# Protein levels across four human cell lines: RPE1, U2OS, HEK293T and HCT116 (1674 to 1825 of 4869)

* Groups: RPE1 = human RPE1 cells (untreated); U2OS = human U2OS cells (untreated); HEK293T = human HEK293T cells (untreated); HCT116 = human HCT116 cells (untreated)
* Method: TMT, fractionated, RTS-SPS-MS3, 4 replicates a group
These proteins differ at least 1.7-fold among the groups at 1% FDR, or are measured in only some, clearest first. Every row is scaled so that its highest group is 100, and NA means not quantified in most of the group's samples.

{"gene_name": "CBFA2T2", "protein_id": "O43439", "protein_name": "Protein CBFA2T2", "RPE1": 25, "U2OS": 22, "HEK293T": 100, "HCT116": 38}
{"gene_name": "ILK", "protein_id": "Q13418", "protein_name": "Scaffold protein ILK", "RPE1": 100, "U2OS": 79, "HEK293T": 32, "HCT116": 38}
{"gene_name": "LYAR", "protein_id": "Q9NX58", "protein_name": "Cell growth-regulating nucleolar protein", "RPE1": 26, "U2OS": 34, "HEK293T": 64, "HCT116": 100}
{"gene_name": "SLC3A2", "protein_id": "F5GZS6", "protein_name": "4F2 cell-surface antigen heavy chain", "RPE1": 72, "U2OS": 100, "HEK293T": 35, "HCT116": 88}
{"gene_name": "REXO1", "protein_id": "Q8N1G1", "protein_name": "RNA exonuclease 1 homolog", "RPE1": 64, "U2OS": 31, "HEK293T": 68, "HCT116": 100}
{"gene_name": "C4B", "protein_id": "P0C0L5", "protein_name": "Complement C4-B", "RPE1": 100, "U2OS": 39, "HEK293T": 28, "HCT116": 10}
{"gene_name": "PPP2R5E", "protein_id": "Q16537", "protein_name": "Serine/threonine-protein phosphatase 2A 56 kDa regulatory subunit epsilon isoform", "RPE1": 64, "U2OS": 100, "HEK293T": 33, "HCT116": 47}
{"gene_name": "C1orf198", "protein_id": "Q9H425", "protein_name": "Uncharacterized protein C1orf198", "RPE1": 100, "U2OS": 57, "HEK293T": 43, "HCT116": 29}
{"gene_name": "ERBIN", "protein_id": "Q96RT1", "protein_name": "Erbin", "RPE1": 100, "U2OS": 79, "HEK293T": 35, "HCT116": 53}
{"gene_name": "STK17B", "protein_id": "O94768", "protein_name": "Serine/threonine-protein kinase 17B", "RPE1": 100, "U2OS": 41, "HEK293T": 40, "HCT116": 28}
{"gene_name": "RNASEL", "protein_id": "Q05823", "protein_name": "2-5A-dependent ribonuclease", "RPE1": 28, "U2OS": 80, "HEK293T": 100, "HCT116": 55}
{"gene_name": "PKN3", "protein_id": "Q6P5Z2", "protein_name": "Serine/threonine-protein kinase N3", "RPE1": 30, "U2OS": 30, "HEK293T": 70, "HCT116": 100}
{"gene_name": "CYB5A", "protein_id": "P00167", "protein_name": "Cytochrome b5", "RPE1": 46, "U2OS": 100, "HEK293T": 79, "HCT116": 31}
{"gene_name": "TATDN1", "protein_id": "Q6P1N9", "protein_name": "Deoxyribonuclease TATDN1", "RPE1": 36, "U2OS": 100, "HEK293T": 29, "HCT116": 29}
{"gene_name": "RIC8A", "protein_id": "Q9NPQ8", "protein_name": "Chaperone Ric-8A", "RPE1": 100, "U2OS": 74, "HEK293T": 48, "HCT116": 35}
{"gene_name": "IQCJ-SCHIP1", "protein_id": "B3KU38", "protein_name": "IQCJ-SCHIP1 readthrough transcript protein", "RPE1": 100, "U2OS": 76, "HEK293T": 34, "HCT116": 30}
{"gene_name": "COIL", "protein_id": "P38432", "protein_name": "Coilin", "RPE1": 34, "U2OS": 57, "HEK293T": 100, "HCT116": 89}
{"gene_name": "ESF1", "protein_id": "Q9H501", "protein_name": "ESF1 homolog", "RPE1": 30, "U2OS": 57, "HEK293T": 66, "HCT116": 100}
{"gene_name": "PNPLA6", "protein_id": "Q8IY17", "protein_name": "Patatin-like phospholipase domain-containing protein 6", "RPE1": 100, "U2OS": 70, "HEK293T": 32, "HCT116": 89}
{"gene_name": "ACSF3", "protein_id": "Q4G176", "protein_name": "Malonate--CoA ligase ACSF3, mitochondrial", "RPE1": 38, "U2OS": 36, "HEK293T": 54, "HCT116": 100}
{"gene_name": "EXO1", "protein_id": "Q9UQ84", "protein_name": "Exonuclease 1", "RPE1": 30, "U2OS": 32, "HEK293T": 100, "HCT116": 52}
{"gene_name": "DHX40", "protein_id": "Q8IX18", "protein_name": "Probable ATP-dependent RNA helicase DHX40", "RPE1": 27, "U2OS": 71, "HEK293T": 92, "HCT116": 100}
{"gene_name": "CDK13", "protein_id": "Q14004", "protein_name": "Cyclin-dependent kinase 13", "RPE1": 85, "U2OS": 32, "HEK293T": 100, "HCT116": 60}
{"gene_name": "YOD1", "protein_id": "Q5VVQ6", "protein_name": "Ubiquitin thioesterase OTU1", "RPE1": 28, "U2OS": 30, "HEK293T": 100, "HCT116": 22}
{"gene_name": "KIF13A", "protein_id": "Q9H1H9", "protein_name": "Kinesin-like protein KIF13A", "RPE1": 100, "U2OS": 37, "HEK293T": 33, "HCT116": 36}
{"gene_name": "IQGAP1", "protein_id": "P46940", "protein_name": "Ras GTPase-activating-like protein IQGAP1", "RPE1": 100, "U2OS": 57, "HEK293T": 35, "HCT116": 55}
{"gene_name": "MAP3K20", "protein_id": "Q9NYL2", "protein_name": "Mitogen-activated protein kinase kinase kinase 20", "RPE1": 69, "U2OS": 100, "HEK293T": 33, "HCT116": 43}
{"gene_name": "CENPH", "protein_id": "Q9H3R5", "protein_name": "Centromere protein H", "RPE1": 53, "U2OS": 54, "HEK293T": 100, "HCT116": 30}
{"gene_name": "PECR", "protein_id": "Q9BY49", "protein_name": "Peroxisomal trans-2-enoyl-CoA reductase", "RPE1": 46, "U2OS": 22, "HEK293T": 100, "HCT116": 46}
{"gene_name": "RPRD1A", "protein_id": "Q96P16", "protein_name": "Regulation of nuclear pre-mRNA domain-containing protein 1A", "RPE1": 36, "U2OS": 24, "HEK293T": 100, "HCT116": 58}
{"gene_name": "MXRA7", "protein_id": "P84157", "protein_name": "Matrix-remodeling-associated protein 7", "RPE1": 100, "U2OS": 38, "HEK293T": 32, "HCT116": 23}
{"gene_name": "ASNS", "protein_id": "P08243", "protein_name": "Asparagine synthetase [glutamine-hydrolyzing]", "RPE1": 32, "U2OS": 49, "HEK293T": 55, "HCT116": 100}
{"gene_name": "MYO19", "protein_id": "Q96H55", "protein_name": "Unconventional myosin-XIX", "RPE1": 85, "U2OS": 100, "HEK293T": 35, "HCT116": 90}
{"gene_name": "TRAP1", "protein_id": "Q12931", "protein_name": "Heat shock protein 75 kDa, mitochondrial", "RPE1": 32, "U2OS": 42, "HEK293T": 76, "HCT116": 100}
{"gene_name": "LAMB2", "protein_id": "P55268", "protein_name": "Laminin subunit beta-2", "RPE1": 100, "U2OS": 89, "HEK293T": 34, "HCT116": 33}
{"gene_name": "SSH3", "protein_id": "Q8TE77", "protein_name": "Protein phosphatase Slingshot homolog 3", "RPE1": 62, "U2OS": 56, "HEK293T": 34, "HCT116": 100}
{"gene_name": "DZIP3", "protein_id": "Q86Y13", "protein_name": "E3 ubiquitin-protein ligase DZIP3", "RPE1": 31, "U2OS": 67, "HEK293T": 100, "HCT116": 32}
{"gene_name": "ACADS", "protein_id": "P16219", "protein_name": "Short-chain specific acyl-CoA dehydrogenase, mitochondrial", "RPE1": 26, "U2OS": 69, "HEK293T": 67, "HCT116": 100}
{"gene_name": "CHD7", "protein_id": "Q9P2D1", "protein_name": "Chromodomain-helicase-DNA-binding protein 7", "RPE1": 34, "U2OS": 58, "HEK293T": 100, "HCT116": 52}
{"gene_name": "STX4", "protein_id": "Q12846", "protein_name": "Syntaxin-4", "RPE1": 81, "U2OS": 66, "HEK293T": 100, "HCT116": 31}
{"gene_name": "RAB11FIP1", "protein_id": "Q6WKZ4", "protein_name": "Rab11 family-interacting protein 1", "RPE1": 33, "U2OS": 70, "HEK293T": 79, "HCT116": 100}
{"gene_name": "LNPEP", "protein_id": "Q9UIQ6", "protein_name": "Leucyl-cystinyl aminopeptidase", "RPE1": 100, "U2OS": 62, "HEK293T": 32, "HCT116": 40}
{"gene_name": "TTC13", "protein_id": "Q8NBP0", "protein_name": "Tetratricopeptide repeat protein 13", "RPE1": 93, "U2OS": 30, "HEK293T": 100, "HCT116": 42}
{"gene_name": "CUEDC1", "protein_id": "Q9NWM3", "protein_name": "CUE domain-containing protein 1", "RPE1": 58, "U2OS": 100, "HEK293T": 27, "HCT116": 61}
{"gene_name": "TRMT10A", "protein_id": "Q8TBZ6", "protein_name": "tRNA methyltransferase 10 homolog A", "RPE1": 32, "U2OS": 46, "HEK293T": 100, "HCT116": 59}
{"gene_name": "CDC37L1", "protein_id": "Q7L3B6", "protein_name": "Hsp90 co-chaperone Cdc37-like 1", "RPE1": 59, "U2OS": 55, "HEK293T": 27, "HCT116": 100}
{"gene_name": "NEK6", "protein_id": "Q9HC98", "protein_name": "Serine/threonine-protein kinase Nek6", "RPE1": 100, "U2OS": 52, "HEK293T": 35, "HCT116": 28}
{"gene_name": "COBLL1", "protein_id": "Q53SF7", "protein_name": "Cordon-bleu protein-like 1", "RPE1": 100, "U2OS": 72, "HEK293T": 58, "HCT116": 34}
{"gene_name": "DENND6A", "protein_id": "Q8IWF6", "protein_name": "Protein DENND6A", "RPE1": 36, "U2OS": 28, "HEK293T": 100, "HCT116": 29}
{"gene_name": "GFPT1", "protein_id": "Q06210", "protein_name": "Glutamine--fructose-6-phosphate aminotransferase [isomerizing] 1", "RPE1": 76, "U2OS": 100, "HEK293T": 36, "HCT116": 52}
{"gene_name": "SEC23A", "protein_id": "Q15436", "protein_name": "Protein transport protein Sec23A", "RPE1": 100, "U2OS": 60, "HEK293T": 46, "HCT116": 35}
{"gene_name": "TIMELESS", "protein_id": "Q9UNS1", "protein_name": "Protein timeless homolog", "RPE1": 38, "U2OS": 30, "HEK293T": 100, "HCT116": 78}
{"gene_name": "RWDD4", "protein_id": "Q6NW29", "protein_name": "RWD domain-containing protein 4", "RPE1": 100, "U2OS": 24, "HEK293T": 78, "HCT116": 52}
{"gene_name": "NAPG", "protein_id": "Q99747", "protein_name": "Gamma-soluble NSF attachment protein", "RPE1": 57, "U2OS": 100, "HEK293T": 34, "HCT116": 40}
{"gene_name": "PSMD10", "protein_id": "O75832", "protein_name": "26S proteasome non-ATPase regulatory subunit 10", "RPE1": 46, "U2OS": 32, "HEK293T": 100, "HCT116": 45}
{"gene_name": "KRI1", "protein_id": "Q8N9T8", "protein_name": "Protein KRI1 homolog", "RPE1": 34, "U2OS": 52, "HEK293T": 100, "HCT116": 89}
{"gene_name": "SMARCA2", "protein_id": "P51531", "protein_name": "SWI/SNF-related matrix-associated actin-dependent regulator of chromatin subfamily A member 2", "RPE1": 94, "U2OS": 100, "HEK293T": 37, "HCT116": 34}
{"gene_name": "RTL8C", "protein_id": "A6ZKI3", "protein_name": "Retrotransposon Gag-like protein 8C", "RPE1": 100, "U2OS": 28, "HEK293T": 68, "HCT116": 22}
{"gene_name": "OIP5", "protein_id": "O43482", "protein_name": "Protein Mis18-beta", "RPE1": 31, "U2OS": 86, "HEK293T": 100, "HCT116": 75}
{"gene_name": "UBE3C", "protein_id": "Q15386", "protein_name": "Ubiquitin-protein ligase E3C", "RPE1": 93, "U2OS": 37, "HEK293T": 100, "HCT116": 82}
{"gene_name": "DGKE", "protein_id": "P52429", "protein_name": "Diacylglycerol kinase epsilon", "RPE1": 47, "U2OS": 55, "HEK293T": 100, "HCT116": 27}
{"gene_name": "CTU1", "protein_id": "Q7Z7A3", "protein_name": "Cytoplasmic tRNA 2-thiolation protein 1", "RPE1": 27, "U2OS": 41, "HEK293T": 56, "HCT116": 100}
{"gene_name": "ACTB", "protein_id": "A0A2R8Y793", "protein_name": "Actin, cytoplasmic 1", "RPE1": 100, "U2OS": 80, "HEK293T": 31, "HCT116": 54}
{"gene_name": "SESN1", "protein_id": "Q9Y6P5", "protein_name": "Sestrin-1", "RPE1": 48, "U2OS": 48, "HEK293T": 100, "HCT116": 32}
{"gene_name": "GPATCH11", "protein_id": "Q8N954", "protein_name": "G patch domain-containing protein 11", "RPE1": 58, "U2OS": 100, "HEK293T": 100, "HCT116": 30}
{"gene_name": "PROCR", "protein_id": "Q9UNN8", "protein_name": "Endothelial protein C receptor", "RPE1": 41, "U2OS": 100, "HEK293T": 29, "HCT116": 65}
{"gene_name": "DDX24", "protein_id": "Q9GZR7", "protein_name": "ATP-dependent RNA helicase DDX24", "RPE1": 36, "U2OS": 34, "HEK293T": 42, "HCT116": 100}
{"gene_name": "FKBP7", "protein_id": "Q9Y680", "protein_name": "Peptidyl-prolyl cis-trans isomerase FKBP7", "RPE1": 100, "U2OS": 79, "HEK293T": 89, "HCT116": 28}
{"gene_name": "SORBS1", "protein_id": "Q9BX66", "protein_name": "Sorbin and SH3 domain-containing protein 1", "RPE1": 21, "U2OS": 100, "HEK293T": 79, "HCT116": 59}
{"gene_name": "BAX", "protein_id": "Q07812", "protein_name": "Apoptosis regulator BAX", "RPE1": 68, "U2OS": 100, "HEK293T": 67, "HCT116": 32}
{"gene_name": "OSBPL8", "protein_id": "Q9BZF1", "protein_name": "Oxysterol-binding protein-related protein 8", "RPE1": 67, "U2OS": 37, "HEK293T": 45, "HCT116": 100}
{"gene_name": "NEK1", "protein_id": "Q96PY6", "protein_name": "Serine/threonine-protein kinase Nek1", "RPE1": 86, "U2OS": 33, "HEK293T": 100, "HCT116": 46}
{"gene_name": "SLC5A6", "protein_id": "Q9Y289", "protein_name": "Sodium-dependent multivitamin transporter", "RPE1": 29, "U2OS": 100, "HEK293T": 63, "HCT116": 49}
{"gene_name": "SPECC1", "protein_id": "Q5M775", "protein_name": "Cytospin-B", "RPE1": 100, "U2OS": 31, "HEK293T": 33, "HCT116": 32}
{"gene_name": "TRMT1L", "protein_id": "Q7Z2T5", "protein_name": "tRNA (guanine(27)-N(2))-dimethyltransferase", "RPE1": 33, "U2OS": 51, "HEK293T": 100, "HCT116": 65}
{"gene_name": "FPGT", "protein_id": "O14772", "protein_name": "Fucose-1-phosphate guanylyltransferase", "RPE1": 38, "U2OS": 34, "HEK293T": 100, "HCT116": 59}
{"gene_name": "HAUS6", "protein_id": "Q7Z4H7", "protein_name": "HAUS augmin-like complex subunit 6", "RPE1": 58, "U2OS": 32, "HEK293T": 100, "HCT116": 67}
{"gene_name": "CRACD", "protein_id": "Q6ZU35", "protein_name": "Capping protein-inhibiting regulator of actin dynamics", "RPE1": 29, "U2OS": 34, "HEK293T": 71, "HCT116": 100}
{"gene_name": "PACS1", "protein_id": "Q6VY07", "protein_name": "Phosphofurin acidic cluster sorting protein 1", "RPE1": 100, "U2OS": 44, "HEK293T": 32, "HCT116": 54}
{"gene_name": "PRKAG2", "protein_id": "Q9UGJ0", "protein_name": "5'-AMP-activated protein kinase subunit gamma-2", "RPE1": 100, "U2OS": 33, "HEK293T": 41, "HCT116": 56}
{"gene_name": "STAT1", "protein_id": "P42224", "protein_name": "Signal transducer and activator of transcription 1-alpha/beta", "RPE1": 86, "U2OS": 100, "HEK293T": 37, "HCT116": 48}
{"gene_name": "CHEK2", "protein_id": "O96017", "protein_name": "Serine/threonine-protein kinase Chk2", "RPE1": 38, "U2OS": 31, "HEK293T": 100, "HCT116": 45}
{"gene_name": "CHRNA5", "protein_id": "P30532", "protein_name": "Neuronal acetylcholine receptor subunit alpha-5", "RPE1": 24, "U2OS": 31, "HEK293T": 78, "HCT116": 100}
{"gene_name": "DCUN1D3", "protein_id": "Q8IWE4", "protein_name": "DCN1-like protein 3", "RPE1": 72, "U2OS": 82, "HEK293T": 33, "HCT116": 100}
{"gene_name": "ARNT2", "protein_id": "Q9HBZ2", "protein_name": "Aryl hydrocarbon receptor nuclear translocator 2", "RPE1": 100, "U2OS": 28, "HEK293T": 35, "HCT116": 28}
{"gene_name": "SPTBN2", "protein_id": "O15020", "protein_name": "Spectrin beta chain, non-erythrocytic 2", "RPE1": 77, "U2OS": 60, "HEK293T": 100, "HCT116": 36}
{"gene_name": "MACC1", "protein_id": "Q6ZN28", "protein_name": "Metastasis-associated in colon cancer protein 1", "RPE1": 21, "U2OS": 20, "HEK293T": 24, "HCT116": 100}
{"gene_name": "ERICH1", "protein_id": "Q86X53", "protein_name": "Glutamate-rich protein 1", "RPE1": 52, "U2OS": 32, "HEK293T": 100, "HCT116": 97}
{"gene_name": "ETV6", "protein_id": "P41212", "protein_name": "Transcription factor ETV6", "RPE1": 49, "U2OS": 100, "HEK293T": 26, "HCT116": 38}
{"gene_name": "SPEG", "protein_id": "Q15772", "protein_name": "Striated muscle preferentially expressed protein kinase", "RPE1": 79, "U2OS": 100, "HEK293T": 27, "HCT116": 48}
{"gene_name": "ATP11C", "protein_id": "Q8NB49", "protein_name": "Phospholipid-transporting ATPase IG", "RPE1": 76, "U2OS": 37, "HEK293T": 100, "HCT116": 38}
{"gene_name": "CMTR2", "protein_id": "Q8IYT2", "protein_name": "Cap-specific mRNA (nucleoside-2'-O-)-methyltransferase 2", "RPE1": 51, "U2OS": 82, "HEK293T": 31, "HCT116": 100}
{"gene_name": "GAA", "protein_id": "P10253", "protein_name": "Lysosomal alpha-glucosidase", "RPE1": 30, "U2OS": 50, "HEK293T": 59, "HCT116": 100}
{"gene_name": "PRKAR1A", "protein_id": "P10644", "protein_name": "cAMP-dependent protein kinase type I-alpha regulatory subunit", "RPE1": 100, "U2OS": 29, "HEK293T": 25, "HCT116": 48}
{"gene_name": "SUMF1", "protein_id": "Q8NBK3", "protein_name": "Formylglycine-generating enzyme", "RPE1": 100, "U2OS": 24, "HEK293T": 29, "HCT116": 58}
{"gene_name": "PRUNE1", "protein_id": "Q86TP1", "protein_name": "Exopolyphosphatase PRUNE1", "RPE1": 31, "U2OS": 33, "HEK293T": 100, "HCT116": 39}
{"gene_name": "POLR3E", "protein_id": "Q9NVU0", "protein_name": "DNA-directed RNA polymerase III subunit RPC5", "RPE1": 31, "U2OS": 43, "HEK293T": 100, "HCT116": 64}
{"gene_name": "NUDT4", "protein_id": "Q9NZJ9", "protein_name": "Diphosphoinositol polyphosphate phosphohydrolase 2", "RPE1": 100, "U2OS": 49, "HEK293T": 29, "HCT116": 28}
{"gene_name": "CLUAP1", "protein_id": "Q96AJ1", "protein_name": "Clusterin-associated protein 1", "RPE1": 86, "U2OS": 28, "HEK293T": 100, "HCT116": 66}
{"gene_name": "RESF1", "protein_id": "Q9HCM1", "protein_name": "Retroelement silencing factor 1", "RPE1": 27, "U2OS": 27, "HEK293T": 72, "HCT116": 100}
{"gene_name": "DDX47", "protein_id": "Q9H0S4", "protein_name": "Probable ATP-dependent RNA helicase DDX47", "RPE1": 34, "U2OS": 93, "HEK293T": 63, "HCT116": 100}
{"gene_name": "CPT2", "protein_id": "P23786", "protein_name": "Carnitine O-palmitoyltransferase 2, mitochondrial", "RPE1": 45, "U2OS": 34, "HEK293T": 100, "HCT116": 57}
{"gene_name": "SLC35B2", "protein_id": "Q8TB61", "protein_name": "Adenosine 3'-phospho 5'-phosphosulfate transporter 1", "RPE1": 100, "U2OS": 49, "HEK293T": 33, "HCT116": 52}
{"gene_name": "MRM1", "protein_id": "Q6IN84", "protein_name": "rRNA methyltransferase 1, mitochondrial", "RPE1": 41, "U2OS": 100, "HEK293T": 27, "HCT116": 89}
{"gene_name": "NT5C2", "protein_id": "P49902", "protein_name": "Cytosolic purine 5'-nucleotidase", "RPE1": 100, "U2OS": 46, "HEK293T": 37, "HCT116": 77}
{"gene_name": "SSNA1", "protein_id": "O43805", "protein_name": "Microtubule nucleation factor SSNA1", "RPE1": 51, "U2OS": 20, "HEK293T": 100, "HCT116": 55}
{"gene_name": "LUZP1", "protein_id": "Q86V48", "protein_name": "Leucine zipper protein 1", "RPE1": 100, "U2OS": 74, "HEK293T": 34, "HCT116": 46}
{"gene_name": "NISCH", "protein_id": "Q9Y2I1", "protein_name": "Nischarin", "RPE1": 34, "U2OS": 44, "HEK293T": 100, "HCT116": 43}
{"gene_name": "AK4", "protein_id": "P27144", "protein_name": "Adenylate kinase 4, mitochondrial", "RPE1": 24, "U2OS": 100, "HEK293T": 46, "HCT116": 56}
{"gene_name": "SNX15", "protein_id": "Q9NRS6", "protein_name": "Sorting nexin-15", "RPE1": 82, "U2OS": 100, "HEK293T": 65, "HCT116": 31}
{"gene_name": "MTFP1", "protein_id": "Q9UDX5", "protein_name": "Mitochondrial fission process protein 1", "RPE1": 31, "U2OS": 100, "HEK293T": 91, "HCT116": 53}
{"gene_name": "NUDT19", "protein_id": "A8MXV4", "protein_name": "Acyl-coenzyme A diphosphatase NUDT19", "RPE1": 79, "U2OS": 32, "HEK293T": 86, "HCT116": 100}
{"gene_name": "PARVB", "protein_id": "Q9HBI1", "protein_name": "Beta-parvin", "RPE1": 48, "U2OS": 55, "HEK293T": 100, "HCT116": 31}
{"gene_name": "TRIM25", "protein_id": "Q14258", "protein_name": "E3 ubiquitin/ISG15 ligase TRIM25", "RPE1": 53, "U2OS": 53, "HEK293T": 32, "HCT116": 100}
{"gene_name": "SHCBP1", "protein_id": "Q8NEM2", "protein_name": "SHC SH2 domain-binding protein 1", "RPE1": 100, "U2OS": 78, "HEK293T": 30, "HCT116": 85}
{"gene_name": "WRAP73", "protein_id": "Q9P2S5", "protein_name": "WD repeat-containing protein WRAP73", "RPE1": 35, "U2OS": 40, "HEK293T": 99, "HCT116": 100}
{"gene_name": "PHF1", "protein_id": "O43189", "protein_name": "PHD finger protein 1", "RPE1": 65, "U2OS": 100, "HEK293T": 25, "HCT116": 65}
{"gene_name": "ANKRD26", "protein_id": "Q9UPS8", "protein_name": "Ankyrin repeat domain-containing protein 26", "RPE1": 95, "U2OS": 64, "HEK293T": 100, "HCT116": 31}
{"gene_name": "AACS", "protein_id": "Q86V21", "protein_name": "Acetoacetyl-CoA synthetase", "RPE1": 88, "U2OS": 100, "HEK293T": 49, "HCT116": 35}
{"gene_name": "LRP8", "protein_id": "Q14114", "protein_name": "Low-density lipoprotein receptor-related protein 8", "RPE1": 83, "U2OS": 42, "HEK293T": 29, "HCT116": 100}
{"gene_name": "MOCOS", "protein_id": "Q96EN8", "protein_name": "Molybdenum cofactor sulfurase", "RPE1": 26, "U2OS": 97, "HEK293T": 68, "HCT116": 100}
{"gene_name": "HDHD5", "protein_id": "Q9BXW7", "protein_name": "Haloacid dehalogenase-like hydrolase domain-containing 5", "RPE1": 35, "U2OS": 39, "HEK293T": 100, "HCT116": 83}
{"gene_name": "UGGT2", "protein_id": "Q9NYU1", "protein_name": "UDP-glucose:glycoprotein glucosyltransferase 2", "RPE1": 100, "U2OS": 37, "HEK293T": 41, "HCT116": 63}
{"gene_name": "SFSWAP", "protein_id": "Q12872", "protein_name": "Splicing factor, suppressor of white-apricot homolog", "RPE1": 61, "U2OS": 36, "HEK293T": 90, "HCT116": 100}
{"gene_name": "GSTO1", "protein_id": "P78417", "protein_name": "Glutathione S-transferase omega-1", "RPE1": 100, "U2OS": 47, "HEK293T": 28, "HCT116": 57}
{"gene_name": "ATM", "protein_id": "Q13315", "protein_name": "Serine-protein kinase ATM", "RPE1": 92, "U2OS": 100, "HEK293T": 89, "HCT116": 35}
{"gene_name": "H6PD", "protein_id": "O95479", "protein_name": "GDH/6PGL endoplasmic bifunctional protein", "RPE1": 100, "U2OS": 50, "HEK293T": 29, "HCT116": 49}
{"gene_name": "SNX16", "protein_id": "P57768", "protein_name": "Sorting nexin-16", "RPE1": 53, "U2OS": 100, "HEK293T": 16, "HCT116": 45}
{"gene_name": "ATN1", "protein_id": "P54259", "protein_name": "Atrophin-1", "RPE1": 100, "U2OS": 69, "HEK293T": 30, "HCT116": 90}
{"gene_name": "MYL6B", "protein_id": "P14649", "protein_name": "Myosin light chain 6B", "RPE1": 100, "U2OS": 64, "HEK293T": 35, "HCT116": 39}
{"gene_name": "SLC35A4", "protein_id": "L0R6Q1", "protein_name": "SLC35A4 upstream open reading frame protein", "RPE1": 61, "U2OS": 54, "HEK293T": 100, "HCT116": 32}
{"gene_name": "SH3RF1", "protein_id": "Q7Z6J0", "protein_name": "E3 ubiquitin-protein ligase SH3RF1", "RPE1": 100, "U2OS": 44, "HEK293T": 29, "HCT116": 64}
{"gene_name": "ACO2", "protein_id": "Q99798", "protein_name": "Aconitate hydratase, mitochondrial", "RPE1": 65, "U2OS": 100, "HEK293T": 57, "HCT116": 30}
{"gene_name": "RANGRF", "protein_id": "Q9HD47", "protein_name": "Ran guanine nucleotide release factor", "RPE1": 56, "U2OS": 25, "HEK293T": 100, "HCT116": 44}
{"gene_name": "NAT10", "protein_id": "Q9H0A0", "protein_name": "RNA cytidine acetyltransferase", "RPE1": 35, "U2OS": 57, "HEK293T": 70, "HCT116": 100}
{"gene_name": "SHC1", "protein_id": "P29353", "protein_name": "SHC-transforming protein 1", "RPE1": 100, "U2OS": 76, "HEK293T": 27, "HCT116": 55}
{"gene_name": "TAX1BP1", "protein_id": "Q86VP1", "protein_name": "Tax1-binding protein 1", "RPE1": 38, "U2OS": 100, "HEK293T": 39, "HCT116": 36}
{"gene_name": "GLG1", "protein_id": "Q92896", "protein_name": "Golgi apparatus protein 1", "RPE1": 100, "U2OS": 41, "HEK293T": 28, "HCT116": 79}
{"gene_name": "IFT70A", "protein_id": "Q86WT1", "protein_name": "Intraflagellar transport protein 70A", "RPE1": 63, "U2OS": 44, "HEK293T": 100, "HCT116": 32}
{"gene_name": "DDX49", "protein_id": "Q9Y6V7", "protein_name": "Probable ATP-dependent RNA helicase DDX49", "RPE1": 32, "U2OS": 60, "HEK293T": 81, "HCT116": 100}
{"gene_name": "SPEN", "protein_id": "Q96T58", "protein_name": "Msx2-interacting protein", "RPE1": 37, "U2OS": 36, "HEK293T": 100, "HCT116": 48}
{"gene_name": "SH3GLB1", "protein_id": "Q9Y371", "protein_name": "Endophilin-B1", "RPE1": 100, "U2OS": 65, "HEK293T": 69, "HCT116": 33}
{"gene_name": "AARS2", "protein_id": "Q5JTZ9", "protein_name": "Alanine--tRNA ligase, mitochondrial", "RPE1": 53, "U2OS": 70, "HEK293T": 100, "HCT116": 37}
{"gene_name": "SLC25A11", "protein_id": "Q02978", "protein_name": "Mitochondrial 2-oxoglutarate/malate carrier protein", "RPE1": 51, "U2OS": 25, "HEK293T": 100, "HCT116": 53}
{"gene_name": "RAVER2", "protein_id": "Q9HCJ3", "protein_name": "Ribonucleoprotein PTB-binding 2", "RPE1": 37, "U2OS": 50, "HEK293T": 100, "HCT116": 98}
{"gene_name": "LARP6", "protein_id": "Q9BRS8", "protein_name": "La-related protein 6", "RPE1": 100, "U2OS": 44, "HEK293T": 31, "HCT116": 35}
{"gene_name": "NPTN", "protein_id": "Q9Y639", "protein_name": "Neuroplastin", "RPE1": 100, "U2OS": 70, "HEK293T": 32, "HCT116": 38}
{"gene_name": "TACC1", "protein_id": "O75410", "protein_name": "Transforming acidic coiled-coil-containing protein 1", "RPE1": 100, "U2OS": 58, "HEK293T": 32, "HCT116": 66}
{"gene_name": "APPL1", "protein_id": "Q9UKG1", "protein_name": "DCC-interacting protein 13-alpha", "RPE1": 78, "U2OS": 63, "HEK293T": 100, "HCT116": 36}
{"gene_name": "TGDS", "protein_id": "O95455", "protein_name": "dTDP-D-glucose 4,6-dehydratase", "RPE1": 28, "U2OS": 57, "HEK293T": 96, "HCT116": 100}
{"gene_name": "LIMS1", "protein_id": "P48059", "protein_name": "LIM and senescent cell antigen-like-containing domain protein 1", "RPE1": 84, "U2OS": 100, "HEK293T": 32, "HCT116": 41}
{"gene_name": "ATP13A3", "protein_id": "A0A2R8YDN7", "protein_name": "Cation-transporting ATPase", "RPE1": 100, "U2OS": 61, "HEK293T": 33, "HCT116": 73}